# Proteomes of wild-type and Ptbp1-deficient preMegE and preCFU-E progenitors from mouse bone marrow [1-230 of 460]

Two early erythroid-lineage progenitor populations were sorted from mouse bone marrow by surface markers. PreMegE cells (CD105-) can still give rise to megakaryocytes or erythroid cells, while preCFU-E cells (CD105+) are further committed toward red cells. Each population was taken from wild-type mice and from mice in which the RNA-binding splicing regulator PTBP1 was deleted in the hematopoietic compartment. Loss of PTBP1 impairs erythroid differentiation and protein synthesis and produces a ribosomopathy-like condition.

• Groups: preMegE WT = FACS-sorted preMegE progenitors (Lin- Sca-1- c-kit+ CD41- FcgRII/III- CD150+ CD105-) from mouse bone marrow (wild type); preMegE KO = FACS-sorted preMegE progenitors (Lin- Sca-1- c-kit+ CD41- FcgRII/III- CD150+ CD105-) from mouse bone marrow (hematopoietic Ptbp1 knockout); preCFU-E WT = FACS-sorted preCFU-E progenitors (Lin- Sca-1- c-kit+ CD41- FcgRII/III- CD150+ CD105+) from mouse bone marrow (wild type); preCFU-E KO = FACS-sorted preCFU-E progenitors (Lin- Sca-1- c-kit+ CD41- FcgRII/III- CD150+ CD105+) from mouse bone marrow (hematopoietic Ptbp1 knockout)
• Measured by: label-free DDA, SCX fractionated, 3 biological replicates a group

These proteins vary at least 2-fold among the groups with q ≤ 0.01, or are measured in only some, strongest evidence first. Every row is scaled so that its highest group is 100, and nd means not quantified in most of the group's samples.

| Gene name | preMegE WT | preMegE KO | preCFU-E WT | preCFU-E KO |
| --- | --- | --- | --- | --- |
| Pklr | 4 | <1 | 100 | 96 |
| Flnb | 100 | 18 | 24 | 2 |
| Ptbp1 | 100 | 5 | 90 | 5 |
| Slc25a21 | 7 | 5 | 100 | 86 |
| Tfrc | 12 | 17 | 68 | 100 |
| Plek | 100 | 93 | 15 | 7 |
| Zyx | 87 | 100 | 15 | 17 |
| Sptan1 | 95 | 100 | 20 | 18 |
| Asns | 11 | 9 | 96 | 100 |
| Serpinb1a | 74 | 100 | 17 | 19 |
| H2ac12/H2aj/H2ac15/… | 3 | 16 | 73 | 100 |
| Cpox | 17 | 17 | 79 | 100 |
| Abhd14b | 100 | 19 | 71 | 9 |
| Kpna2 | 25 | 18 | 96 | 100 |
| Tes | 68 | 100 | 12 | 16 |
| Aurkb | 23 | 12 | 97 | 100 |
| Gvin1 | 21 | 100 | 9 | 49 |
| Sptbn1 | 94 | 100 | 21 | 27 |
| Bin1 | 100 | 39 | 12 | 9 |
| Lcp1 | 83 | 100 | 24 | 22 |
| Vat1 | 59 | 100 | 17 | 21 |
| Pkm | 98 | 100 | 30 | 24 |
| Mlkl | 100 | 15 | 37 | 11 |
| Atp2a3 | 99 | 100 | 17 | 9 |
| Dach1 | 100 | 75 | 28 | 16 |
| Bin2 | 91 | 100 | 23 | 22 |
| Rassf2 | 100 | 100 | 16 | 17 |
| As3mt | 100 | 93 | 31 | 22 |
| Ggh | 71 | 100 | 32 | 12 |
| Mpo | 47 | 100 | 11 | 14 |
| Kctd12 | 100 | 77 | 18 | 20 |
| Ldhb | 62 | 100 | 19 | 19 |
| Ces2g | 30 | 40 | 90 | 100 |
| Sun2 | 89 | 100 | 26 | 31 |
| Arhgap25 | 76 | 100 | 25 | 13 |
| Dpysl2 | 98 | 100 | 30 | 31 |
| Coro1a | 94 | 100 | 26 | 31 |
| Cpne3 | 97 | 100 | 21 | 25 |
| Myh10 | 14 | 16 | 99 | 100 |
| H1f10 | 100 | 85 | 31 | 21 |
| Prtn3 | 8 | 100 | 4 | 9 |
| Ddah2 | 88 | 100 | 35 | 28 |
| Grn | 91 | 100 | 29 | 23 |
| Myh1 | 47 | 100 | 5 | 9 |
| Siglec1 | 100 | 36 | 47 | 21 |
| Ca1 | 32 | 32 | 96 | 100 |
| Ddx24 | 33 | 21 | 93 | 100 |
| Ftl1 | 100 | 39 | 59 | 23 |
| Gatm | 28 | 28 | 100 | 96 |
| Pgam1 | 81 | 100 | 33 | 29 |
| Hexb | 70 | 100 | 26 | 22 |
| Erg | 100 | 76 | 17 | 20 |
| Anxa1 | 88 | 100 | 29 | 29 |
| Mthfd1 | 37 | 35 | 100 | 100 |
| Adss1 | 68 | 100 | 28 | 24 |
| Il16 | 100 | 97 | 26 | 32 |
| Anxa2 | 93 | 100 | 39 | 29 |
| Tuba8 | 100 | 70 | 23 | 24 |
| Acsl1 | 39 | 31 | 85 | 100 |
| Necap2 | 41 | 18 | 100 | 44 |
| Lman1 | 46 | 22 | 100 | 90 |
| Anxa5 | 76 | 100 | 33 | 33 |
| Cluh | 32 | 31 | 85 | 100 |
| Zfp91 | 48 | 100 | 15 | 13 |
| Plcg2 | 93 | 100 | 33 | 37 |
| Itga6 | 85 | 100 | 30 | 33 |
| Dut | 37 | 36 | 75 | 100 |
| Uap1 | 20 | 25 | 85 | 100 |
| Ube2c | 17 | 49 | 100 | 96 |
| Celf2 | 82 | 100 | 30 | 37 |
| Traf3ip3 | 82 | 100 | 25 | 28 |
| Oat | 33 | 27 | 100 | 86 |
| Cd48 | 52 | 100 | 16 | 13 |
| Kif15 | 36 | 26 | 96 | 100 |
| Adgrg1 | 76 | 100 | 23 | 26 |
| Scin | 34 | 100 | 29 | 64 |
| Fkbp1a | 77 | 100 | 18 | 20 |
| Pgm1 | 75 | 100 | 30 | 30 |
| Aldh1l1 | 93 | 100 | 32 | 24 |
| Tmsb4x | 63 | 100 | 35 | 15 |
| Ptges2 | 44 | 28 | 100 | 99 |
| Padi2 | 81 | 100 | 22 | 36 |
| Myo1g | 100 | 91 | 34 | 31 |
| Gnaq | 76 | 100 | 25 | 20 |
| Grb10 | 38 | 27 | 100 | 91 |
| Eml4 | 86 | 100 | 35 | 36 |
| Pabpc4 | 33 | 38 | 96 | 100 |
| Blvrb | 26 | 32 | 82 | 100 |
| Pbx1 | 100 | 94 | 17 | 26 |
| Naga | 100 | 100 | 34 | 28 |
| Tspan14 | 100 | nd | 15 | 21 |
| Noc3l | 28 | 33 | 98 | 100 |
| Basp1 | 93 | 100 | 31 | 28 |
| Vim | 88 | 100 | 40 | 49 |
| Npl | 78 | 100 | 29 | 24 |
| Pgm2 | 100 | 46 | 93 | 37 |
| Gfpt1 | 29 | 37 | 83 | 100 |
| Rtn4 | 37 | 70 | 28 | 100 |
| Impdh2 | 39 | 36 | 88 | 100 |
| Gstm1 | 59 | 100 | 34 | 23 |
| Psmb5 | 11 | 12 | 100 | 59 |
| Plcb2 | 84 | 100 | 32 | 27 |
| Hexa | 78 | 100 | 33 | 35 |
| Gmpr | 74 | 100 | 33 | 41 |
| Iqgap2 | 100 | 84 | 51 | 39 |
| Fam107b | 77 | 100 | 35 | 45 |
| Aqp1 | 68 | 23 | 100 | 77 |
| Akap13 | 100 | 90 | 42 | 37 |
| Iqgap1 | 100 | 77 | 59 | 38 |
| Plec | 100 | 100 | 43 | 48 |
| Fmnl1 | 100 | 99 | 38 | 46 |
| Pole | 38 | 24 | 81 | 100 |
| Cxxc1 | 100 | 82 | 22 | 21 |
| Fth1 | 100 | 56 | 45 | 30 |
| Ctsg | 17 | 100 | nd | 14 |
| Coro7 | 86 | 100 | 37 | 36 |
| Ndrg1 | 80 | 100 | 31 | 42 |
| Ca2 | 51 | 38 | 100 | 84 |
| Stk10 | 100 | 80 | 54 | 28 |
| Hspe1 | 44 | 47 | 92 | 100 |
| Itgal | 100 | 76 | 19 | 17 |
| Mt2 | 12 | 21 | 53 | 100 |
| Twf2 | 100 | 81 | 37 | 43 |
| Stat3 | 75 | 100 | 39 | 33 |
| Man2b2 | 90 | 100 | 38 | 17 |
| Q91V76 | 88 | 100 | 37 | 25 |
| Ybx3 | 44 | 41 | 83 | 100 |
| Inpp1 | 83 | 100 | 38 | 32 |
| Lamp2 | 80 | 100 | 41 | 37 |
| Casp3 | 45 | 42 | 100 | 97 |
| Cotl1 | 100 | 88 | 48 | 38 |
| Rin3 | 73 | 100 | 22 | 30 |
| Cmas | 70 | 100 | 55 | 36 |
| Ptbp3 | 59 | 100 | 40 | 67 |
| Hmgn2 | 39 | 100 | 38 | 21 |
| Gcc2 | 17 | nd | 100 | 48 |
| H1-0 | 85 | 100 | 40 | 33 |
| Marcks | 100 | 81 | 40 | 31 |
| Mdh1 | 77 | 100 | 53 | 45 |
| Mrps26 | 36 | 31 | 100 | 83 |
| Tk1 | 33 | 29 | 100 | 96 |
| Nenf | 26 | 35 | 100 | 63 |
| Epb41l2 | 100 | 84 | 36 | 37 |
| Rap2b/Rap2a | 100 | 61 | 34 | 25 |
| Gbp2 | 71 | 100 | 28 | 39 |
| Siae | 67 | 100 | 27 | 37 |
| Stau1 | 40 | 31 | 81 | 100 |
| Aven | 64 | 23 | 100 | 74 |
| Ptprc | 93 | 100 | 40 | 37 |
| Sp100 | 100 | 94 | 42 | 35 |
| Rigi | 81 | 100 | 38 | 37 |
| Mrpl23 | 35 | 30 | 86 | 100 |
| Nedd4 | 47 | 36 | 84 | 100 |
| Galk2 | 86 | 100 | 48 | 36 |
| Mrps27 | 31 | 70 | 93 | 100 |
| Idh1 | 93 | 100 | 49 | 42 |
| Larp4 | 41 | 35 | 75 | 100 |
| Pitrm1 | 49 | 47 | 94 | 100 |
| S100a11 | 50 | 100 | 25 | 27 |
| C1qbp | 47 | 34 | 100 | 85 |
| Acsf2 | 83 | 100 | 42 | 47 |
| Nt5c2 | 34 | 41 | 63 | 100 |
| Tyms | 67 | 27 | 100 | 49 |
| Hist1h2bp/H2bc12/H2bc4/… | 100 | 95 | 35 | 38 |
| Cirbp | 89 | 100 | 48 | 37 |
| Flna | 100 | 65 | 82 | 42 |
| Elf1 | 97 | 100 | 39 | 40 |
| Ass1 | 48 | 40 | 92 | 100 |
| Lyar | 45 | 41 | 80 | 100 |
| Arhgef6 | 81 | 100 | 32 | 32 |
| Nptn | 100 | 39 | 25 | 31 |
| Manba | 100 | 100 | 38 | 38 |
| Dock2 | 100 | 82 | 46 | 44 |
| Serpinb6 | 100 | 65 | 53 | 23 |
| Lasp1 | 100 | 100 | 47 | 39 |
| Gng2 | 65 | 100 | nd | 19 |
| Marcksl1 | 82 | 100 | 36 | 32 |
| Macroh2a1 | 100 | 94 | 47 | 40 |
| Stxbp5 | 94 | 100 | 42 | 40 |
| Clasp1 | 63 | 29 | 100 | 94 |
| Hsph1 | 53 | 47 | 100 | 96 |
| Bag2 | 34 | 49 | 91 | 100 |
| Dapp1 | 94 | 100 | 38 | 39 |
| Gata2 | 100 | 84 | 44 | 29 |
| Septin9 | 100 | 90 | 49 | 43 |
| Atp2b4 | 100 | 97 | 34 | 36 |
| Nr2c2 | 84 | 100 | 21 | 47 |
| Gm2a | 87 | 100 | 39 | 39 |
| Man2b1 | 55 | 100 | 34 | 43 |
| Tpm2 | 31 | 100 | 19 | 42 |
| Pbk | 44 | 22 | 100 | 70 |
| Chek1 | 36 | 32 | 100 | 87 |
| Aldh18a1 | 47 | 47 | 96 | 100 |
| Pcm1 | 40 | 33 | 98 | 100 |
| Golm1 | 31 | 24 | 100 | 89 |
| Hgh1 | 31 | 40 | 75 | 100 |
| Mlec | 90 | 100 | 46 | 51 |
| Gdi1 | 100 | 62 | 36 | 23 |
| Aen | nd | 27 | 100 | 91 |
| Abcd3 | 33 | 55 | 100 | 100 |
| H1-2 | 85 | 100 | 49 | 44 |
| Pvalb | 100 | 100 | 59 | 32 |
| Timm22 | 31 | nd | 81 | 100 |
| Alad | 47 | 48 | 95 | 100 |
| Bub1b | 31 | nd | 75 | 100 |
| Crlf3 | 100 | 93 | 38 | 38 |
| Mapkapk2 | 100 | 66 | 34 | 29 |
| Fermt3 | 90 | 100 | 56 | 45 |
| Dock11 | 92 | 100 | 43 | 42 |
| Uck2 | 36 | 41 | 79 | 100 |
| Akr1b1 | 100 | 100 | 54 | 49 |
| Csrp1 | 87 | 100 | 45 | 55 |
| Lyn | 100 | 89 | 50 | 38 |
| Nfkb1 | 76 | 100 | 41 | 55 |
| Cd84 | 100 | 91 | 36 | 31 |
| Padi4 | 26 | 100 | nd | nd |
| Itgb2 | 100 | 71 | 50 | 36 |
| Cnn2 | 100 | 49 | 39 | 28 |
| Lxn | 100 | 77 | 39 | 42 |
| Prkca | 91 | 100 | 41 | 33 |
| Rrp1 | 40 | 36 | 92 | 100 |
| Snrpb2 | 35 | 43 | 75 | 100 |
| Znf22 | 100 | 85 | 46 | 41 |
| Rgs10 | 34 | 38 | 100 | 78 |
| Rexo2 | 41 | 36 | 100 | 96 |
| Tmsb15b1 | 65 | 100 | 32 | 31 |
| Uhrf1 | 42 | 44 | 91 | 100 |
| Utp4 | 43 | 40 | 86 | 100 |
| Arid1b | 91 | 100 | 45 | 42 |
| Slc25a24 | 99 | 100 | 53 | 42 |

PTBP1 falls to about 5% of its wild-type level in both knockout populations, which confirms the deletion. Erythroid proteins such as the red-cell pyruvate kinase PKLR, transferrin receptor and the heme enzyme CPOX peak in the preCFU-E cells, while pleckstrin and plastin-2 are higher in preMegE cells, as is myeloperoxidase, which peaks in knockout preMegE cells. Filamin-B is lower in knockouts of both populations, which fits with PTBP1's role in regulating splicing.